## Lipidome of mouse pancreatic cancer cells given alpha-eleostearic acid in RPMI, tumor interstitial fluid medium, or arginine-supplemented TIFM (rows 1–239 of 478)

mPDAC1 cells come from mouse pancreatic ductal adenocarcinoma carrying Kras G12D and lacking Trp53. They were grown in standard RPMI, in tumor interstitial fluid medium (TIFM), which mimics the nutrient levels of tumor fluid including its low arginine, or in TIFM with arginine raised to RPMI levels. Each culture then received BSA-conjugated alpha-eleostearic acid (a-ESA) or fatty acid-free BSA as vehicle for 24 h. a-ESA is a conjugated 18:3 polyunsaturated fatty acid that can trigger ferroptosis, and arginine restriction suppresses SREBP1-driven synthesis of saturated and monounsaturated fatty acids.

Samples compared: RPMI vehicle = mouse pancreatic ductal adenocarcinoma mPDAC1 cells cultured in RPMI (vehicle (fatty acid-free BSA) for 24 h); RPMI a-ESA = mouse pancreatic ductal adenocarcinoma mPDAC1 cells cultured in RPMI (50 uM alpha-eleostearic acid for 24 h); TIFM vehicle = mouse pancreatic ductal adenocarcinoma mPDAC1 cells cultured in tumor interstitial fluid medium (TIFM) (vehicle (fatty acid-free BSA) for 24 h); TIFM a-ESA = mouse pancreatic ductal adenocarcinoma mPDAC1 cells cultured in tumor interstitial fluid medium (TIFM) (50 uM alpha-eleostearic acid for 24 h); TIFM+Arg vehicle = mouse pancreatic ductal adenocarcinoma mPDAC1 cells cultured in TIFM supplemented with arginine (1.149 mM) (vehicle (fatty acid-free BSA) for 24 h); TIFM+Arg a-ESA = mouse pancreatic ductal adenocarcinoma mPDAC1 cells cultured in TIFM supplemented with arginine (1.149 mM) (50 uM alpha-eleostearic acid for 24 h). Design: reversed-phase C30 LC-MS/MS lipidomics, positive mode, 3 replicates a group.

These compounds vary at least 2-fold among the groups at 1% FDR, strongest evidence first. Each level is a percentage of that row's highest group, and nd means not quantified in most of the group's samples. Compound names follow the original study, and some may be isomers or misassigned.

metabolite	RPMI vehicle	RPMI a-ESA	TIFM vehicle	TIFM a-ESA	TIFM+Arg vehicle	TIFM+Arg a-ESA
PC 37:9	<1	23	<1	81	<1	100
PE 18:3_18:2	2	5	<1	100	<1	67
PC 35:3	<1	82	<1	100	<1	74
PE 40:9	<1	24	<1	78	<1	100
PC 33:5	<1	4	<1	100	<1	67
PC 34:6	<1	73	<1	84	<1	100
PE 18:3_16:0	<1	18	<1	100	<1	86
PC O-32:3	<1	100	<1	24	<1	37
PC 32:3	3	64	<1	97	<1	100
PE 18:3_20:4	<1	14	2	100	2	64
TG 16:0_18:0_18:3	1	30	1	100	<1	65
TG O-16:0_16:0_18:3	2	100	<1	11	<1	19
Hex2Cer 18:1;O2/24:0	1	<1	100	28	21	18
PC O-40:8	12	100	<1	13	<1	16
PE P-14:0_20:4	2	1	100	49	35	27
PC 36:7	2	78	<1	68	<1	100
PC P-13:1_22:6	2	11	5	100	3	93
PE P-18:3/20:4	2	11	5	100	3	93
TG 12:0_18:3_20:0	<1	57	<1	100	<1	64
DG O-18:0_22:6	100	68	<1	<1	4	3
PC O-40:5	100	25	4	2	4	3
PE P-15:0_20:4	3	<1	100	40	26	17
PE O-14:1_18:2	<1	<1	100	63	36	28
HexCer 44:1;O2	5	2	100	43	32	18
TG 52:7	3	46	2	100	2	65
PE P-14:0/22:4	2	1	100	36	81	47
TG O-16:0_16:0_20:4	22	100	3	9	2	17
TG 12:0_16:3_20:0	6	76	3	100	4	67
PC O-38:4	100	24	7	3	6	4
TG 16:0_18:3_20:0	<1	13	<1	100	<1	66
DG O-16:0_22:5	100	58	2	2	3	2
TG 20:6_22:0_22:4	5	2	100	34	44	26
DG O-18:1_22:6	100	76	<1	<1	2	2
TG O-18:1_16:0_16:3	14	100	4	13	2	21
PC 30:3	8	100	2	70	3	81
Hex2Cer 40:1;O2	1	<1	100	25	25	20
PC 32:4	11	100	2	74	2	75
PE P-14:0/22:6	6	2	100	54	67	43
PA O-16:2_20:3	<1	1	100	27	21	26
PC O-36:2	100	42	7	3	6	4
DG O-18:0_22:5	100	64	1	<1	3	3
PE P-16:1/22:5	2	18	10	100	8	73
PC O-38:2	100	49	7	3	6	4
PC 16:3_16:0	15	100	5	52	4	73
PC O-40:6	100	42	8	4	8	5
BMP 22:5_22:6	4	<1	100	27	53	28
HexCer 42:4;O2	1	25	<1	99	<1	100
PC O-34:1	100	39	7	3	9	5
TG 16:1_20:0_24:0	12	3	100	47	30	15
PC O-16:1/18:0	100	37	7	3	8	5
PC O-18:4/20:3	11	100	6	36	3	33
TG O-18:0_16:1_18:1	100	69	8	4	10	7
TG O-18:0_18:1_22:4	100	54	4	2	6	6
PC O-34:0	100	45	10	5	16	10
TG O-22:1_12:1_16:0	100	68	10	4	9	6
PC O-36:1	100	46	11	5	11	7
PC O-38:7	11	100	5	36	3	34
PC 42:5	13	4	100	24	60	25
PC 44:5	6	2	100	15	53	14
TG O-18:1_18:1_22:6	100	74	3	2	5	5
PE P-14:0/22:5	4	12	100	75	67	64
TG 18:1_22:3_22:4	5	3	100	32	33	24
TG O-20:1_16:1_22:5	100	59	5	2	5	5
Hex2Cer 18:1;O2/16:0	8	2	100	29	25	23
HexCer 20:1;O2/24:1	11	5	100	36	39	21
PC 34:5	10	54	5	98	5	100
PE 38:2	12	5	100	28	64	30
PE P-20:0_20:4	10	4	100	34	43	31
PC O-40:4	100	38	19	5	15	8
SM 44:1;O2	10	2	100	35	24	19
TG O-16:0_18:1_22:4	100	56	9	4	12	9
PE P-17:1/20:4	10	4	100	37	51	31
PE 20:0_20:4	15	6	100	41	37	21
BMP 22:6_22:6	6	1	100	31	65	31
TG O-20:1_16:1_18:1	100	82	6	1	7	7
TG O-16:0_18:1_20:1	100	61	13	4	11	8
TG 18:0_22:4_22:5	8	4	100	53	48	42
PC O-32:0	100	29	11	5	11	6
PE 21:1_15:1	15	7	100	40	43	24
TG O-14:0_18:0_22:4	100	46	10	5	11	6
TG O-12:0_22:1_22:6	100	77	10	6	10	13
PC 42:4	20	6	100	21	68	22
PC O-40:7	100	30	10	4	8	5
PC O-38:6	100	40	11	6	9	6
TG 18:0_20:0_20:4	3	10	46	100	17	43
TG O-18:0_16:0_22:4	100	47	13	7	14	10
PC O-32:1	100	45	22	8	18	9
TG O-18:0_14:0_22:5	100	70	11	6	9	8
TG 16:0_18:1_25:1	18	3	100	45	34	13
PE P-16:0/20:4	13	5	100	43	36	23
PC O-38:1	100	49	15	7	13	9
TG 18:2_20:2_24:0	5	<1	100	22	20	8
TG O-10:0_16:0_24:1	100	65	16	8	14	10
PE O-40:6	100	47	20	7	30	15
TG 18:1_20:0_22:4	13	3	100	32	42	25
PC 38:3	14	5	100	27	49	21
PC O-36:3	100	63	29	15	17	10
PC O-38:5	100	24	16	5	8	5
PC O-38:3	100	24	9	2	7	3
PC O-36:0	100	49	18	8	24	17
TG 18:1_20:1_22:5	13	8	100	39	40	31
TG O-16:1_22:3_22:4	100	46	14	5	16	12
TG 18:1_20:3_22:5	9	5	100	48	34	36
PE 37:2	15	6	100	35	66	35
PC 42:1	23	8	100	32	47	15
HexCer 42:1;O2	11	7	100	46	35	22
PC O-36:4	100	23	24	8	10	6
PC 33:3	19	6	100	41	55	28
PE P-17:0_20:4	11	4	100	42	39	22
PE 38:1	17	6	100	36	62	28
PE O-40:5	100	36	22	9	33	18
PE O-38:4	100	26	21	8	27	13
PE O-34:4	6	37	40	86	14	100
HexCer 18:1;O2/24:0	19	10	100	35	43	25
TG 16:1_18:0_18:3	14	54	15	100	13	60
TG O-16:0_22:4_22:5	100	40	16	5	13	12
PC 44:8	21	8	100	15	94	35
PC 28:1	100	43	25	8	26	10
HexCer 18:2;O2/16:0	19	7	100	30	59	29
TG 16:1_20:0_20:0	24	12	100	57	47	28
PC 37:8	13	31	11	98	13	100
TG O-43:7_15:0	100	73	10	7	12	11
TG O-16:0_16:0_16:1	100	66	23	13	16	12
PE P-18:0_20:4	14	7	100	39	45	32
HexCer 18:1;O2/22:0	19	12	100	43	55	34
PE 40:4	18	7	100	36	53	30
TG O-13:0_19:1_22:5	100	73	16	11	12	15
PE 34:4	9	23	14	100	9	84
PC O-12:1_22:6	9	3	100	52	53	38
PC O-35:5	14	7	100	40	44	32
SM 41:4;O3	16	7	100	55	41	28
TG O-32:0_22:6	100	67	20	10	17	11
TG O-16:0_18:1_22:1	100	55	11	4	10	5
TG 22:6_40:1	4	3	100	46	38	28
TG O-18:0_14:1_16:1	100	75	20	10	14	11
PC 36:6	100	32	47	8	60	18
PE P-16:0/20:3	11	7	100	46	34	22
PE 36:3	17	6	100	39	53	28
HexCer 18:2;O2/24:0	23	9	100	42	50	21
PE P-20:1_22:5	33	7	63	16	100	47
PC O-34:5	19	4	100	49	44	43
PC O-35:1	100	100	6	5	12	8
PE 40:8	12	29	14	93	13	100
HexCer 38:1;O2	19	13	100	70	70	69
TG 18:0_18:0_20:4	11	16	53	100	28	65
Cer 18:0;O2/24:1	21	12	100	30	57	22
PC P-18:4/16:0	20	7	100	43	46	36
TG 18:1_22:4_22:5	17	8	100	30	48	38
PE P-17:0_18:1	16	7	100	34	60	35
PE P-16:0_16:1	21	10	100	45	69	38
TG 18:0_18:0_24:2	13	4	100	35	26	17
PC O-18:3/16:0	81	100	11	13	7	15
SM 34:0;O2	18	6	100	36	41	32
TG P-14:2_18:1_22:0	100	57	16	7	13	10
HexCer 18:1;O2/16:0	26	11	100	55	55	40
PE 36:6	37	9	100	20	100	31
PE 19:0_20:4	23	9	100	41	33	21
TG O-14:0_18:1_20:0	100	62	23	11	22	16
TG O-32:1_22:6	100	88	12	14	12	25
Cer 18:1;O2/16:0	23	8	100	53	55	40
TG 18:1_18:3_22:1	13	9	100	38	31	25
HexCer 18:1;O2/18:4	24	10	100	41	71	32
HexCer 19:1;O2/24:1	18	10	100	42	45	26
SM 43:4;O3	18	8	100	42	48	35
PC 18:2_16:0	66	12	100	35	53	26
TG 18:1_22:5_24:1	10	2	100	19	39	19
PC O-20:4/18:0	100	38	33	14	17	10
PC O-34:2	45	100	11	9	9	8
TG O-29:4_7:0_16:1	84	100	21	12	16	16
DG 16:0_18:1	100	69	20	16	19	17
TG O-38:3_16:0	100	57	14	8	12	8
TG 18:1_18:3_20:4	14	35	18	100	15	69
PC 44:6	31	2	91	10	100	20
SM 34:1;O2	21	5	100	25	44	32
TG 16:1_18:1_26:1	19	8	100	36	27	13
TG 16:0_20:3_24:0	9	3	100	31	21	13
PE P-16:0_18:2	10	8	100	34	45	22
PE 37:4	40	12	100	38	42	23
TG O-16:0_22:5_22:6	100	57	7	5	11	7
PE 42:7	24	10	100	36	93	41
PC 16:1_16:1	100	38	55	18	43	17
PE 36:2	32	13	100	39	77	37
PE 42:6	33	12	100	30	86	39
TG 18:0_18:1_20:1	29	15	100	56	43	31
PE 38:3	34	15	100	42	59	35
HexCer 20:0;O2/20:4	17	15	100	75	74	77
PC 42:2	39	13	100	22	46	16
LPE 18:0	25	9	100	38	30	24
TG 22:6_42:4	11	5	100	29	64	32
PE 35:1	36	14	100	42	60	32
PC 44:12	100	43	33	14	54	28
DG 16:0_22:6	100	63	14	14	16	16
PE 35:2	36	12	100	42	63	33
PE P-17:1_18:1	17	9	100	35	55	36
PC 40:0	49	14	100	27	61	21
PE 18:0_20:4	37	13	100	37	42	22
TG 14:1_18:1_22:6	13	41	22	100	10	70
PC O-37:4	100	92	11	10	9	9
HexCer 18:2;O2/24:1	36	14	100	34	55	26
TG 18:0_18:1_19:0	23	11	100	56	51	33
PE 20:4_16:0	26	15	90	100	38	63
PC 18:1_20:1	30	11	100	33	63	31
PC O-18:4/18:2	5	100	28	21	11	39
PE P-18:0_16:1	24	11	100	43	68	43
PA O-18:2_18:1	24	11	100	43	67	42
SM 39:1;O3	19	9	100	43	68	44
PC O-18:3/18:0	100	38	25	10	13	12
SM 37:1;O2	26	7	100	28	53	35
TG 18:1_20:4_24:1	14	5	100	48	37	19
PE P-18:0_23:1	100	30	2	2	3	3
TG 17:1_18:1_24:1	13	3	100	33	22	8
PC O-33:0	100	30	21	8	26	11
TG 18:1_18:1_26:3	7	4	100	47	23	12
CE 26:5	59	6	100	27	47	13
PE P-16:0/20:5	21	11	100	46	41	29
PE 42:5	29	12	100	29	80	32
PC O-39:5	100	20	28	10	19	6
PE 33:1	29	13	100	41	57	26
TG 18:0_18:1_20:4	23	15	100	51	35	27
TG 18:1_20:2_22:5	3	15	16	100	8	47
TG 18:1_18:3_22:5	17	24	45	100	27	66
TG 18:1_20:0_20:2	25	13	100	34	34	18
PE 34:1	38	15	100	37	71	35
SM 42:1;O2	25	11	100	34	52	40
HexCer 18:1;O2/22:1	31	16	100	42	63	40
TG O-16:0_22:5_22:5	100	53	24	12	23	18
TG 18:0_18:1_18:3	14	28	38	100	25	65
TG 22:5_40:2	19	7	100	32	37	23
HexCer 18:1;O2/24:1	33	18	100	44	56	31
SM 35:2;O2	30	11	100	39	51	38
PE P-18:2/20:4	19	6	100	29	50	14
HexCer 18:2;O2/22:0	30	14	100	46	55	30
PE P-20:3_20:4	22	13	100	55	58	40
PC 40:5	52	19	100	34	98	47
PC 42:10	100	37	34	17	50	24
PE P-16:1/22:6	28	14	100	49	77	58
PG 16:0_18:1	100	32	40	10	40	19
SM 44:2;O2	23	9	100	27	44	33
PC O-34:4	31	100	31	29	18	31

Many phospholipid and triglyceride species with an 18:3 chain, such as PE 18:3_18:2, PE 18:3_16:0 and TG 16:0_18:0_18:3, are near background in vehicle-treated cells and highest after a-ESA, reaching their maximum in TIFM. This fits uptake of the supplied 18:3 acid into membrane and storage lipids. An exception is the ether-linked TG O-16:0_16:0_18:3, which peaks in RPMI with a-ESA. Several ether lipids, among them PC O-40:5, PC O-38:4 and DG O-18:0_22:6, are highest in RPMI and low in both TIFM media regardless of arginine. The method cannot tell the conjugated 18:3 of a-ESA apart from other 18:3 isomers.